# Paenarthrobacter ilicis 6C cell pellet proteome across four growth stages on glucose or xanthan [1-182 of 731]

Paenarthrobacter ilicis strain 6C is a soil bacterium that can use xanthan, the exopolysaccharide made by Xanthomonas campestris, as its sole carbon source. Xanthan has a cellulose-like glucose backbone with side chains of mannose and glucuronic acid, and the genes for breaking it down in this strain sit on its single plasmid. Cells were grown in M9 minimal medium with either glucose or xanthan as the only carbon source, and cell pellets were collected at four successive optical densities along each growth curve.

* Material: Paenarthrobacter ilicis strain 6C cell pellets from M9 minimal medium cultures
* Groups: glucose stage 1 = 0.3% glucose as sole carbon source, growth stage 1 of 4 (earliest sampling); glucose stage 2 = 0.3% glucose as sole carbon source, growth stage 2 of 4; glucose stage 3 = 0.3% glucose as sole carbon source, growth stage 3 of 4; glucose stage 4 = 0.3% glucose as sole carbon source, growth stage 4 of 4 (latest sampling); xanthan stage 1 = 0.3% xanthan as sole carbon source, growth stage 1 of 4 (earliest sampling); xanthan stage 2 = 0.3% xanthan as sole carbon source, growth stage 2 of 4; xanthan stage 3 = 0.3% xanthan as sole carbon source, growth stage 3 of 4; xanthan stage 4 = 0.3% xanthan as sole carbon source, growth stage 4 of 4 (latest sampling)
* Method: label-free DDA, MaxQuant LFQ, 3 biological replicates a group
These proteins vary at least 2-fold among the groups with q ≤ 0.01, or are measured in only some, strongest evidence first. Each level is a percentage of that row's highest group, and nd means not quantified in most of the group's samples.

| gene or accession | protein name | glucose stage 1 | glucose stage 2 | glucose stage 3 | glucose stage 4 | xanthan stage 1 | xanthan stage 2 | xanthan stage 3 | xanthan stage 4 |
| --- | --- | --- | --- | --- | --- | --- | --- | --- | --- |
| pPANIL_6C_prot_GMCHHGAN_003847_3771[locu | glycoside hydrolase family 3 protein | <1 | <1 | <1 | <1 | 5 | 82 | 100 | 83 |
| pPANIL_6C_prot_GMCHHGAN_003850_3774[locu | extracellular solute-binding protein | 2 | <1 | <1 | 1 | 9 | 100 | 91 | 69 |
| pPANIL_6C_prot_GMCHHGAN_003842_3766[locu | extracellular solute-binding protein | 3 | 2 | 2 | 5 | 100 | 81 | 55 | 40 |
| chromosome_prot_GMCHHGAN_000587_572[locu | universal stress protein | 2 | nd | nd | 30 | 22 | 100 | 45 | 29 |
| pPANIL_6C_prot_GMCHHGAN_003843_3767[locu | FAD-dependent oxidoreductase | 2 | 2 | 3 | 7 | 100 | 93 | 62 | 41 |
| chromosome_prot_GMCHHGAN_003316_3247[loc | Gfo/Idh/MocA family oxidoreductase | 3 | 2 | 3 | 2 | 4 | 49 | 100 | 64 |
| ureC | urease subunit alpha | 3 | 4 | 3 | 100 | 1 | <1 | <1 | nd |
| chromosome_prot_GMCHHGAN_000781_757[locu | glucose 1-dehydrogenase | 7 | 2 | 2 | 7 | 25 | 43 | 74 | 100 |
| chromosome_prot_GMCHHGAN_003528_3453[loc | Asp23/Gls24 family envelope stress response protein | 100 | 98 | 77 | 60 | 48 | 9 | 10 | 3 |
| chromosome_prot_GMCHHGAN_003317_3248[loc | dihydrodipicolinate synthase family protein | 3 | 2 | 3 | 1 | 3 | 100 | 92 | 50 |
| chromosome_prot_GMCHHGAN_001012_987[locu | Hsp20/alpha crystallin family protein | 21 | 26 | 22 | <1 | 100 | 1 | 3 | 4 |
| chromosome_prot_GMCHHGAN_001582_1547[loc | hypothetical protein | 100 | 55 | 69 | 1 | 99 | 3 | 5 | <1 |
| chromosome_prot_GMCHHGAN_001334_1304[loc | hypothetical protein | 15 | 15 | 10 | 7 | 100 | 30 | 6 | 3 |
| chromosome_prot_GMCHHGAN_002824_2757[loc | dihydrofolate reductase family protein | 3 | 1 | 1 | 15 | 9 | 37 | 45 | 100 |
| chromosome_prot_GMCHHGAN_003313_3244[loc | sugar phosphate isomerase/epimerase family protein | 4 | 5 | 5 | 6 | 6 | 62 | 79 | 100 |
| chromosome_prot_GMCHHGAN_002365_2307[loc | zinc ABC transporter substrate-binding protein | 100 | 78 | 58 | 38 | 100 | 10 | 7 | 2 |
| gdhA | NADP-specific glutamate dehydrogenase | 51 | 85 | 100 | 31 | 31 | 10 | 6 | 2 |
| chromosome_prot_GMCHHGAN_000954_929[locu | zinc-dependent alcohol dehydrogenase | 3 | nd | 1 | 18 | 15 | 68 | 85 | 100 |
| chromosome_prot_GMCHHGAN_002602_2540[loc | FmdB family zinc ribbon protein | 100 | 75 | 63 | nd | 59 | 3 | 2 | <1 |
| chromosome_prot_GMCHHGAN_000621_606[locu | SRPBCC domain-containing protein | 1 | 2 | 1 | 35 | 8 | 38 | 66 | 100 |
| chromosome_prot_GMCHHGAN_002439_2380[loc | caspase family protein | 2 | 3 | 3 | 61 | 10 | 73 | 61 | 100 |
| chromosome_prot_GMCHHGAN_003318_3249[loc | sugar phosphate isomerase/epimerase family protein | 3 | 5 | <1 | 10 | 2 | 96 | 100 | 46 |
| chromosome_prot_GMCHHGAN_001719_1676[loc | DUF1852 domain-containing protein | 69 | 100 | 96 | nd | 54 | 9 | 8 | 2 |
| chromosome_prot_GMCHHGAN_003428_3353[loc | aminopeptidase P family protein | 88 | 83 | 100 | 7 | 17 | 3 | 6 | 1 |
| chromosome_prot_GMCHHGAN_001780_1737[loc | DUF2945 domain-containing protein | 6 | 5 | 3 | 4 | 51 | 100 | 76 | 77 |
| chromosome_prot_GMCHHGAN_000144_135[locu | CsbD family protein | 3 | 2 | 2 | 9 | 31 | 91 | 52 | 100 |
| nadA | quinolinate synthase NadA | 62 | 77 | 100 | 2 | 72 | 2 | 2 | 1 |
| chromosome_prot_GMCHHGAN_001518_1484[loc | hypothetical protein | 12 | 5 | 9 | 15 | 51 | 66 | 76 | 100 |
| chromosome_prot_GMCHHGAN_000188_178[locu | aldo/keto reductase | 8 | 10 | 8 | 10 | 11 | 41 | 76 | 100 |
| chromosome_prot_GMCHHGAN_001499_1465[loc | cell division protein SepF | 85 | 100 | 63 | 30 | 83 | 17 | 30 | 8 |
| chromosome_prot_GMCHHGAN_000605_590[locu | ABC transporter substrate-binding protein | 60 | 37 | 41 | 29 | 3 | 47 | 100 | 72 |
| chromosome_prot_GMCHHGAN_001795_1752[loc | pyridoxamine 5-phosphate oxidase family protein | 10 | 10 | 10 | 8 | 26 | 66 | 75 | 100 |
| chromosome_prot_GMCHHGAN_000077_74[locus | malonic semialdehyde reductase | 100 | 69 | 85 | nd | 46 | 6 | 10 | nd |
| wecC | UDP-N-acetyl-D-mannosamine dehydrogenase | 100 | 79 | 81 | 37 | 94 | 26 | 24 | 10 |
| pPANIL_6C_prot_GMCHHGAN_003853_3777[locu | substrate-binding domain-containing protein | 12 | 11 | 13 | 11 | 15 | 100 | 99 | 38 |
| chromosome_prot_GMCHHGAN_000173_163[locu | urease subunit beta | 11 | 4 | nd | 100 | 6 | nd | nd | nd |
| chromosome_prot_GMCHHGAN_002485_2424[loc | SDR family NAD(P)-dependent oxidoreductase | 5 | 7 | 7 | 42 | 21 | 91 | 81 | 100 |
| chromosome_prot_GMCHHGAN_001964_1920[loc | VOC family protein | 7 | 6 | 5 | 21 | 9 | 60 | 71 | 100 |
| chromosome_prot_GMCHHGAN_002454_2395[loc | trypsin-like peptidase domain-containing protein | 77 | 93 | 72 | 34 | 100 | 52 | 49 | 10 |
| pPANIL_6C_prot_GMCHHGAN_003846_3770[locu | alpha-mannosidase | nd | nd | nd | nd | 2 | 60 | 100 | 64 |
| chromosome_prot_GMCHHGAN_003519_3444[loc | alpha/beta fold hydrolase | 15 | 10 | 15 | 36 | 26 | 72 | 77 | 100 |
| chromosome_prot_GMCHHGAN_003221_3153[loc | hypothetical protein | 9 | nd | 10 | 15 | 18 | 54 | 73 | 100 |
| chromosome_prot_GMCHHGAN_002893_2826[loc | hypothetical protein | 52 | 67 | 73 | 100 | 59 | 29 | 12 | 6 |
| chromosome_prot_GMCHHGAN_000146_137[locu | VOC family protein | nd | nd | nd | 7 | 7 | 76 | 100 | 98 |
| chromosome_prot_GMCHHGAN_002636_2574[loc | inositol-3-phosphate synthase | 85 | 100 | 93 | 13 | 60 | 7 | 13 | 6 |
| chromosome_prot_GMCHHGAN_000958_933[locu | alkene reductase | 37 | 37 | 29 | nd | 100 | 6 | 4 | nd |
| chromosome_prot_GMCHHGAN_000318_308[locu | hypothetical protein | 8 | 7 | 5 | 51 | 28 | 100 | 91 | 99 |
| chromosome_prot_GMCHHGAN_002827_2760[loc | ABC transporter substrate-binding protein | 100 | 89 | 94 | 7 | 86 | 22 | 20 | 12 |
| chromosome_prot_GMCHHGAN_000809_785[locu | flagellin | 100 | 59 | 38 | 2 | 15 | nd | nd | nd |
| chromosome_prot_GMCHHGAN_001124_1098[loc | WhiB family transcriptional regulator | 85 | 66 | 58 | 8 | 100 | 4 | 7 | nd |
| chromosome_prot_GMCHHGAN_002715_2652[loc | flavodoxin family protein | 5 | 8 | 9 | 14 | 13 | 73 | 100 | 89 |
| chromosome_prot_GMCHHGAN_000548_535[locu | S8 family serine peptidase | 86 | 63 | 86 | 100 | 52 | 23 | 19 | 6 |
| chromosome_prot_GMCHHGAN_000099_96[locus | DUF3618 domain-containing protein | nd | nd | nd | nd | 7 | 24 | 71 | 100 |
| chromosome_prot_GMCHHGAN_001318_1288[loc | CoA transferase subunit A | 8 | 9 | 8 | 29 | 10 | 45 | 76 | 100 |
| chromosome_prot_GMCHHGAN_003101_3033[loc | hypothetical protein | 13 | 8 | 6 | 15 | 47 | 94 | 100 | 98 |
| chromosome_prot_GMCHHGAN_001477_1443[loc | LysM peptidoglycan-binding domain-containing protein | 100 | 82 | 73 | 12 | 78 | 10 | 9 | nd |
| efeO | iron uptake system protein EfeO | 88 | 100 | 70 | 29 | 84 | nd | 5 | nd |
| chromosome_prot_GMCHHGAN_000734_714[locu | CarD family transcriptional regulator | 100 | 95 | 67 | 8 | 81 | 18 | 20 | 8 |
| chromosome_prot_GMCHHGAN_000272_262[locu | Rho termination factor N-terminal domain-containing protein | 10 | 13 | 14 | 16 | 41 | 67 | 67 | 100 |
| chromosome_prot_GMCHHGAN_001010_985[locu | hypothetical protein | 47 | 57 | 35 | 37 | 100 | 40 | 29 | 11 |
| chromosome_prot_GMCHHGAN_003339_3270[loc | trehalase-like domain-containing protein | nd | 18 | 19 | 100 | nd | 7 | 5 | 10 |
| chromosome_prot_GMCHHGAN_000664_649[locu | YcnI family protein | 89 | 81 | 64 | 56 | 100 | 32 | 16 | 10 |
| chromosome_prot_GMCHHGAN_001941_1897[loc | FKBP-type peptidyl-prolyl cis-trans isomerase | 85 | 100 | 71 | 26 | 84 | 26 | 20 | 11 |
| chromosome_prot_GMCHHGAN_001205_1178[loc | DUF885 domain-containing protein | 18 | 18 | 17 | 25 | 24 | 97 | 100 | 93 |
| chromosome_prot_GMCHHGAN_002233_2179[loc | 3-isopropylmalate dehydrogenase | 100 | 94 | 96 | 69 | 88 | 50 | 25 | 16 |
| chromosome_prot_GMCHHGAN_002008_1964[loc | MIP/aquaporin family protein | nd | 8 | 10 | 24 | 20 | 66 | 79 | 100 |
| chromosome_prot_GMCHHGAN_000716_697[locu | aldo/keto reductase | 50 | 43 | 37 | 12 | 100 | 40 | 45 | 30 |
| chromosome_prot_GMCHHGAN_000285_275[locu | VOC family protein | 18 | 16 | 15 | 21 | 16 | 75 | 73 | 100 |
| glpK | glycerol kinase GlpK | 12 | 14 | 14 | 32 | 37 | 71 | 86 | 100 |
| chromosome_prot_GMCHHGAN_003611_3536[loc | WD40/YVTN/BNR-like repeat-containing protein | 11 | 11 | 11 | 39 | 23 | 74 | 100 | 95 |
| chromosome_prot_GMCHHGAN_003579_3504[loc | HAD family hydrolase | 15 | 13 | 11 | 15 | 26 | 76 | 100 | 88 |
| chromosome_prot_GMCHHGAN_003139_3071[loc | 2-hydroxy-3-oxopropionate reductase | 100 | 92 | 88 | 48 | 41 | 23 | 24 | 15 |
| chromosome_prot_GMCHHGAN_003486_3411[loc | isocitrate lyase/phosphoenolpyruvate mutase family protein | 9 | 10 | 6 | 57 | 19 | 84 | 83 | 100 |
| chromosome_prot_GMCHHGAN_001304_1274[loc | PHP domain-containing protein | nd | 8 | 7 | 26 | 8 | 81 | 72 | 100 |
| chromosome_prot_GMCHHGAN_003533_3458[loc | CsbD family protein | 100 | 55 | 46 | 31 | 31 | 23 | 13 | 7 |
| chromosome_prot_GMCHHGAN_002084_2040[loc | DUF2004 domain-containing protein | 9 | 12 | 11 | 65 | 20 | 66 | 100 | 85 |
| gcl | glyoxylate carboligase | 74 | 66 | 100 | nd | 6 | nd | nd | nd |
| fdhA | formaldehyde dehydrogenase, glutathione-independent | nd | nd | 6 | 8 | nd | 16 | 64 | 100 |
| chromosome_prot_GMCHHGAN_002831_2764[loc | phosphoadenylyl-sulfate reductase | 86 | 100 | 81 | 6 | 74 | 43 | 31 | 13 |
| chromosome_prot_GMCHHGAN_000189_179[locu | aldo/keto reductase | 11 | 17 | 20 | 22 | 24 | 99 | 100 | 97 |
| chromosome_prot_GMCHHGAN_003548_3473[loc | 4-hydroxybenzoate 3-monooxygenase | 14 | 18 | 20 | 29 | 32 | 63 | 91 | 100 |
| chromosome_prot_GMCHHGAN_000070_67[locus | DUF2630 family protein | 15 | 10 | 10 | 29 | 29 | 100 | 81 | 95 |
| dhaL | dihydroxyacetone kinase subunit DhaL | 16 | 15 | 11 | 36 | 24 | 99 | 76 | 100 |
| pPANIL_6C_prot_GMCHHGAN_003759_3683[locu | hypothetical protein | 91 | 95 | 76 | 46 | 100 | 17 | 15 | 14 |
| mmsA | multiple monosaccharide ABC transporter ATP-binding protein | 69 | 92 | 100 | 72 | 10 | 17 | 18 | 23 |
| chromosome_prot_GMCHHGAN_001031_1006[loc | substrate-binding domain-containing protein | 100 | 90 | 92 | 80 | 21 | 30 | 35 | 32 |
| cysD | sulfate adenylyltransferase subunit CysD | 88 | 82 | 69 | 9 | 100 | 35 | 31 | 20 |
| rfbA | glucose-1-phosphate thymidylyltransferase RfbA | nd | 8 | 7 | 40 | 19 | 57 | 60 | 100 |
| chromosome_prot_GMCHHGAN_003138_3070[loc | hydroxypyruvate isomerase family protein | 100 | 94 | 74 | 26 | 36 | 19 | 16 | 11 |
| chromosome_prot_GMCHHGAN_002943_2876[loc | YceI family protein | 71 | 72 | 100 | 43 | 63 | 18 | 17 | 13 |
| chromosome_prot_GMCHHGAN_001177_1150[loc | dihydrofolate reductase family protein | 16 | 12 | nd | 24 | 15 | 87 | 57 | 100 |
| chromosome_prot_GMCHHGAN_002713_2650[loc | ankyrin repeat domain-containing protein | 100 | 57 | 66 | 11 | 58 | 18 | 26 | 28 |
| chromosome_prot_GMCHHGAN_002070_2026[loc | mycoredoxin | 100 | 81 | 64 | 12 | 74 | 27 | 31 | 18 |
| chromosome_prot_GMCHHGAN_000672_656[locu | glyoxalase superfamily protein | 12 | 11 | 10 | 41 | 24 | 100 | 86 | 86 |
| chromosome_prot_GMCHHGAN_003195_3127[loc | VOC family protein | 14 | 12 | 10 | 33 | 31 | 74 | 71 | 100 |
| chromosome_prot_GMCHHGAN_002395_2336[loc | hypothetical protein | nd | 3 | 3 | 51 | 15 | 42 | 72 | 100 |
| chromosome_prot_GMCHHGAN_001751_1708[loc | response regulator | 10 | 18 | 17 | 41 | 19 | 83 | 85 | 100 |
| chromosome_prot_GMCHHGAN_003630_3555[loc | VOC family protein | 19 | 17 | 16 | 45 | 27 | 93 | 95 | 100 |
| ureG | urease accessory protein UreG | 21 | 25 | 23 | 100 | 25 | 6 | 6 | nd |
| chromosome_prot_GMCHHGAN_002956_2889[loc | ABC transporter substrate-binding protein | nd | nd | nd | nd | 8 | 28 | 72 | 100 |
| nrdH | glutaredoxin-like protein NrdH | 100 | 83 | 62 | nd | 26 | 4 | 4 | nd |
| manD | D-mannonate dehydratase ManD | 43 | 43 | 45 | 20 | 17 | 51 | 100 | 84 |
| xylA | xylose isomerase | 76 | 58 | 49 | 18 | 23 | 79 | 100 | 92 |
| chromosome_prot_GMCHHGAN_000074_71[locus | dihydrofolate reductase family protein | 15 | 18 | 16 | 38 | 21 | 80 | 87 | 100 |
| chromosome_prot_GMCHHGAN_002609_2547[loc | glycerol-3-phosphate dehydrogenase/oxidase | 8 | 10 | 18 | 71 | 9 | 52 | 70 | 100 |
| chromosome_prot_GMCHHGAN_002883_2816[loc | LCP family protein | 82 | 100 | 76 | 50 | 90 | 22 | 27 | 24 |
| chromosome_prot_GMCHHGAN_001143_1117[loc | AAA family ATPase | 12 | 14 | 13 | 20 | 29 | 80 | 100 | 84 |
| chromosome_prot_GMCHHGAN_002848_2781[loc | hypothetical protein | nd | 20 | 23 | 47 | 30 | 100 | 81 | 93 |
| chromosome_prot_GMCHHGAN_002240_2186[loc | FtsX-like permease family protein | 85 | 100 | 70 | 53 | 85 | 23 | 26 | 18 |
| chromosome_prot_GMCHHGAN_000768_745[locu | ABC transporter ATP-binding protein | 26 | 24 | 25 | 27 | 60 | 100 | 94 | 74 |
| chromosome_prot_GMCHHGAN_003386_3311[loc | iron-siderophore ABC transporter substrate-binding protein | 45 | 55 | 50 | 100 | 45 | 33 | 20 | 12 |
| chromosome_prot_GMCHHGAN_000674_658[locu | aspartate aminotransferase family protein | nd | nd | nd | 55 | 11 | 34 | 45 | 100 |
| chromosome_prot_GMCHHGAN_003522_3447[loc | hypothetical protein | 9 | 4 | 2 | 36 | 35 | 100 | 70 | 85 |
| chromosome_prot_GMCHHGAN_002413_2354[loc | NAD-glutamate dehydrogenase | 8 | 25 | 24 | 31 | 27 | 53 | 63 | 100 |
| chromosome_prot_GMCHHGAN_001145_1119[loc | transglycosylase family protein | 100 | 71 | 43 | 9 | 6 | 96 | 76 | 23 |
| idi | isopentenyl-diphosphate Delta-isomerase | 100 | 75 | 61 | 59 | 59 | 29 | 35 | 22 |
| chromosome_prot_GMCHHGAN_003179_3111[loc | aldo/keto reductase | 19 | 22 | 16 | 87 | 25 | 100 | 97 | 98 |
| chromosome_prot_GMCHHGAN_003608_3533[loc | FG-GAP-like repeat-containing protein | 63 | 49 | 41 | 100 | 84 | 34 | 34 | 13 |
| chromosome_prot_GMCHHGAN_000464_451[locu | sugar phosphate isomerase/epimerase family protein | 23 | 25 | 21 | 17 | 19 | 41 | 100 | 54 |
| dxr | 1-deoxy-D-xylulose-5-phosphate reductoisomerase | 36 | 28 | 24 | 52 | 28 | 70 | 81 | 100 |
| chromosome_prot_GMCHHGAN_000631_616[locu | SDR family NAD(P)-dependent oxidoreductase | 22 | 17 | 23 | 47 | 49 | 100 | 80 | 94 |
| chromosome_prot_GMCHHGAN_003442_3367[loc | NADP-dependent malic enzyme | 97 | 67 | 100 | 5 | 15 | 5 | 5 | nd |
| dusB | tRNA dihydrouridine synthase DusB | 81 | 69 | 64 | 8 | 100 | 10 | 24 | 12 |
| chromosome_prot_GMCHHGAN_002932_2865[loc | VOC family protein | 10 | nd | 15 | 17 | nd | 90 | 100 | 93 |
| chromosome_prot_GMCHHGAN_003315_3246[loc | LacI family DNA-binding transcriptional regulator | 20 | 20 | 24 | 33 | 31 | 58 | 91 | 100 |
| chromosome_prot_GMCHHGAN_000042_39[locus | flavin monoamine oxidase family protein | 16 | 24 | 24 | 37 | 17 | 74 | 57 | 100 |
| chromosome_prot_GMCHHGAN_002592_2531[loc | universal stress protein | 27 | 32 | 21 | 28 | 29 | 53 | 51 | 100 |
| chromosome_prot_GMCHHGAN_000629_614[locu | iron ABC transporter substrate-binding protein | 91 | 69 | 77 | 89 | 100 | 45 | 31 | 22 |
| chromosome_prot_GMCHHGAN_002247_2193[loc | hypothetical protein | 25 | 25 | 17 | 49 | 32 | 100 | 79 | 83 |
| dhaK | dihydroxyacetone kinase subunit DhaK | 13 | 15 | 14 | 59 | 31 | 80 | 83 | 100 |
| chromosome_prot_GMCHHGAN_001791_1748[loc | pyruvate dehydrogenase | 26 | 31 | 35 | 55 | 35 | 91 | 82 | 100 |
| chromosome_prot_GMCHHGAN_002816_2749[loc | gamma-aminobutyraldehyde dehydrogenase | 17 | 16 | 20 | 73 | 24 | 100 | 92 | 90 |
| bcp | thioredoxin-dependent thiol peroxidase | 100 | 81 | 63 | 32 | 83 | 33 | 33 | 23 |
| pPANIL_6C_prot_GMCHHGAN_003852_3776[locu | glycoside hydrolase family 9 protein | nd | nd | nd | nd | 4 | 100 | 34 | 10 |
| chromosome_prot_GMCHHGAN_002466_2405[loc | macrolide 2-phosphotransferase | 59 | 43 | 48 | 18 | 100 | 17 | 24 | nd |
| ilvD | dihydroxy-acid dehydratase | 20 | 28 | 30 | 69 | 23 | 84 | 83 | 100 |
| leuC | 3-isopropylmalate dehydratase large subunit | 80 | 82 | 100 | 40 | 75 | 28 | 25 | 20 |
| cycA | D-serine/D-alanine/glycine transporter | 30 | 46 | 100 | 11 | 12 | nd | 6 | nd |
| chromosome_prot_GMCHHGAN_002832_2765[loc | nitrite/sulfite reductase | 92 | 100 | 99 | 18 | 69 | 38 | 39 | 15 |
| chromosome_prot_GMCHHGAN_000269_259[locu | hypothetical protein | 10 | 13 | 12 | 38 | 14 | 100 | 46 | 63 |
| chromosome_prot_GMCHHGAN_000522_509[locu | DUF1801 domain-containing protein | 15 | 13 | 21 | 23 | 19 | 58 | 73 | 100 |
| mnmA | tRNA 2-thiouridine(34) synthase MnmA | 82 | 83 | 83 | nd | 100 | 24 | 31 | 20 |
| chromosome_prot_GMCHHGAN_001138_1112[loc | NAD-dependent succinate-semialdehyde dehydrogenase | 31 | 30 | 34 | 42 | 27 | 79 | 84 | 100 |
| chromosome_prot_GMCHHGAN_001869_1826[loc | helix-turn-helix transcriptional regulator | 100 | 81 | 99 | 21 | 68 | 22 | 26 | 29 |
| chromosome_prot_GMCHHGAN_000288_278[locu | HAD family hydrolase | 100 | 82 | 68 | 27 | 49 | 22 | 31 | 16 |
| sufC | Fe-S cluster assembly ATPase SufC | 100 | 78 | 74 | 25 | 100 | 28 | 25 | 15 |
| treS | maltose alpha-D-glucosyltransferase | 25 | 21 | 23 | 45 | 40 | 72 | 87 | 100 |
| chromosome_prot_GMCHHGAN_003544_3469[loc | glutamate decarboxylase | nd | nd | 22 | 35 | 13 | 35 | 72 | 100 |
| pucL | factor-independent urate hydroxylase | 11 | 11 | 14 | 100 | 34 | 30 | 19 | 9 |
| chromosome_prot_GMCHHGAN_002923_2856[loc | acetyl-CoA C-acyltransferase | 22 | 21 | 22 | 100 | 9 | 20 | 24 | 28 |
| chromosome_prot_GMCHHGAN_001126_1100[loc | DUF5719 family protein | 93 | 98 | 86 | 63 | 100 | 35 | 39 | 23 |
| sepH | septation protein SepH | 87 | 73 | 63 | 24 | 100 | 37 | 47 | 16 |
| chromosome_prot_GMCHHGAN_000437_424[locu | CoA-acylating methylmalonate-semialdehyde dehydrogenase | 19 | 19 | 23 | 46 | 34 | 63 | 87 | 100 |
| chromosome_prot_GMCHHGAN_000191_181[locu | dodecin | 15 | 14 | 14 | 54 | 21 | 100 | 73 | 72 |
| rho | transcription termination factor Rho | 95 | 100 | 100 | 78 | 68 | 40 | 31 | 22 |
| chromosome_prot_GMCHHGAN_000166_157[locu | hypothetical protein | 20 | 19 | 15 | 55 | 38 | 76 | 71 | 100 |
| chromosome_prot_GMCHHGAN_002239_2185[loc | ABC transporter ATP-binding protein | 88 | 100 | 81 | 37 | 89 | 34 | 35 | 21 |
| chromosome_prot_GMCHHGAN_002873_2806[loc | glycosyltransferase | 54 | 84 | 100 | 3 | 28 | 5 | 4 | nd |
| chromosome_prot_GMCHHGAN_000697_680[locu | phosphoenolpyruvate carboxykinase (GTP) | 14 | 17 | 22 | 44 | 33 | 38 | 63 | 100 |
| chromosome_prot_GMCHHGAN_002361_2303[loc | MBL fold metallo-hydrolase | 22 | 21 | 18 | 70 | 44 | 81 | 96 | 100 |
| chromosome_prot_GMCHHGAN_001414_1384[loc | quinone oxidoreductase | 21 | 17 | 23 | 69 | 23 | 50 | 82 | 100 |
| chromosome_prot_GMCHHGAN_001894_1851[loc | biotin/lipoate A/B protein ligase family protein | 23 | 23 | 26 | 40 | 47 | 62 | 74 | 100 |
| chromosome_prot_GMCHHGAN_003181_3113[loc | DEAD/DEAH box helicase | 59 | 100 | 77 | nd | nd | 10 | nd | nd |
| chromosome_prot_GMCHHGAN_002656_2594[loc | P1 family peptidase | 20 | 20 | 17 | 74 | 23 | 100 | 96 | 96 |
| chromosome_prot_GMCHHGAN_001009_984[locu | FG-GAP-like repeat-containing protein | 15 | 20 | 15 | 59 | 38 | 64 | 75 | 100 |
| chromosome_prot_GMCHHGAN_002308_2251[loc | NADH:flavin oxidoreductase/NADH oxidase | 22 | nd | 23 | 43 | 47 | 71 | 82 | 100 |
| chromosome_prot_GMCHHGAN_003285_3217[loc | hypothetical protein | nd | nd | nd | nd | 11 | 69 | 100 | 89 |
| chromosome_prot_GMCHHGAN_000284_274[locu | DUF4287 domain-containing protein | 61 | 54 | 30 | 21 | 67 | 52 | 100 | 76 |
| chromosome_prot_GMCHHGAN_003520_3445[loc | hypothetical protein | 24 | 26 | 15 | 82 | 52 | 96 | 73 | 100 |
| chromosome_prot_GMCHHGAN_001085_1060[loc | FAD-dependent oxidoreductase | 80 | 89 | 100 | 39 | 55 | 23 | 20 | 16 |
| chromosome_prot_GMCHHGAN_001809_1766[loc | L-threonylcarbamoyladenylate synthase | 29 | 28 | 26 | 59 | 45 | 100 | 86 | 93 |
| chromosome_prot_GMCHHGAN_001229_1202[loc | RidA family protein | 84 | 65 | 71 | 56 | 100 | 51 | 38 | 26 |
| aztD | zinc metallochaperone AztD | 48 | 91 | 51 | 33 | 100 | 33 | 16 | 12 |
| chromosome_prot_GMCHHGAN_002692_2630[loc | acetyl-CoA C-acetyltransferase | 33 | 34 | 32 | 35 | 28 | 67 | 75 | 100 |
| nrdE | class 1b ribonucleoside-diphosphate reductase subunit alpha | 59 | 77 | 100 | 34 | 29 | 15 | 20 | 13 |
| chromosome_prot_GMCHHGAN_002758_2694[loc | CU044_2847 family protein | 22 | 22 | 19 | 49 | 33 | 80 | 88 | 100 |
| chromosome_prot_GMCHHGAN_000139_130[locu | alpha/beta fold hydrolase | 26 | 19 | 29 | 42 | 43 | 67 | 88 | 100 |
| dnaJ | molecular chaperone DnaJ | 73 | 84 | 100 | 52 | 79 | 29 | 26 | 21 |
| chromosome_prot_GMCHHGAN_001798_1755[loc | FAD-binding monooxygenase | 36 | 36 | 46 | 100 | 22 | 26 | 19 | 17 |
| murQ | N-acetylmuramic acid 6-phosphate etherase | 25 | nd | 38 | 30 | 28 | 52 | 74 | 100 |
| chromosome_prot_GMCHHGAN_000679_663[locu | winged helix-turn-helix domain-containing protein | 100 | 100 | 93 | nd | 41 | 36 | 20 | nd |
| chromosome_prot_GMCHHGAN_000232_222[locu | GNAT family N-acetyltransferase | 100 | 85 | 92 | nd | 100 | 25 | 35 | nd |

Several plasmid-encoded proteins from the xanthan utilization region, including a glycoside hydrolase family 3 protein, two extracellular solute-binding proteins and an FAD-dependent oxidoreductase, are near the detection floor on glucose but high on xanthan. A neighbouring chromosomal group (GMCHHGAN_003313–003318, with sugar phosphate isomerases/epimerases, a Gfo/Idh/MocA oxidoreductase and a dihydrodipicolinate synthase-family protein) also rises in the later xanthan stages, while ribosomal proteins fall there. Stages are matched by sampling order, not by identical time or density: growth on xanthan is slower and multiphasic, and the earliest xanthan growth may partly use easily accessible sugars carried over from the xanthan preparation.